== Human dermal fibroblast proteome under DTT reducing stress, with and without PDGF ==

Cultured human skin fibroblasts were left untreated or exposed to dithiothreitol (DTT), platelet-derived growth factor (PDGF), or both, and whole-cell lysates were profiled. DTT is a membrane-permeant thiol reductant that breaks disulfide bonds and blocks oxidative folding in the endoplasmic reticulum, so proteins that depend on disulfides to fold and leave the cell are especially exposed to it. PDGF activates the PDGF receptor tyrosine kinases and their downstream MAPK and Akt signalling.

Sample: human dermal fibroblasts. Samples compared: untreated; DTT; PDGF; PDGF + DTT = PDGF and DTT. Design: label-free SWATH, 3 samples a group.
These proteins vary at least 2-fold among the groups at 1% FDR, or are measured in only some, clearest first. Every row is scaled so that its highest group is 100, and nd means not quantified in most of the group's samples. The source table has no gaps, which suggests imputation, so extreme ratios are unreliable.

gene,protein,untreated,DTT,PDGF,PDGF + DTT
NUCB1,Nucleobindin-1,92,16,100,13
TNC,Tenascin,100,24,96,26
LRP1,Prolow-density lipoprotein receptor-related protein 1,100,24,95,25
IGF2R,Cation-independent mannose-6-phosphate receptor,95,29,100,31
CCN1,CCN family member 1,100,30,100,25
TIMP3,Metalloproteinase inhibitor 3,100,25,100,24
CPD,Carboxypeptidase D,100,35,83,29
NOTCH2,Neurogenic locus notch homolog protein 2,100,34,86,32
COL1A2,Collagen alpha-2(I) chain,100,21,78,20
FBLN1,Fibulin-1,100,36,97,33
GLG1,Golgi apparatus protein 1,99,48,100,38
COL6A2,Collagen alpha-2(VI) chain,86,25,100,32
FBN1,Fibrillin-1,100,34,73,30
CD59,CD59 glycoprotein,100,46,88,43
CCN2,CCN family member 2,100,50,54,23
CLCC1,Chloride channel CLIC-like protein 1,100,36,95,31
COL6A3,Collagen alpha-3(VI) chain,82,37,100,43
CEMIP,Cell migration-inducing and hyaluronan-binding protein,100,43,82,36
HEXB,Beta-hexosaminidase subunit beta,100,44,89,33
LMAN1,Protein ERGIC-53,100,50,95,47
VASN,Vasorin,100,50,95,40
PDGFRB,Platelet-derived growth factor receptor beta,100,63,64,33
TIMP1,Metalloproteinase inhibitor 1,40,79,50,100
MFGE8,Lactadherin,100,57,81,45
SPARC,SPARC,100,47,88,41
COL12A1,Collagen alpha-1(XII) chain,100,52,75,48
COL18A1,Collagen alpha-1(XVIII) chain,100,59,90,48

Most of the variable proteins are secreted or membrane glycoproteins that pass through the endoplasmic reticulum, including collagens I, VI, XII and XVIII, tenascin, fibrillin-1, fibulin-1, LRP1 and IGF2R, and each of these is lower in both DTT-treated groups. PDGF receptor beta is lower in cells given PDGF, which fits ligand-induced receptor internalisation and degradation. TIMP1 runs the other way and is highest with PDGF plus DTT.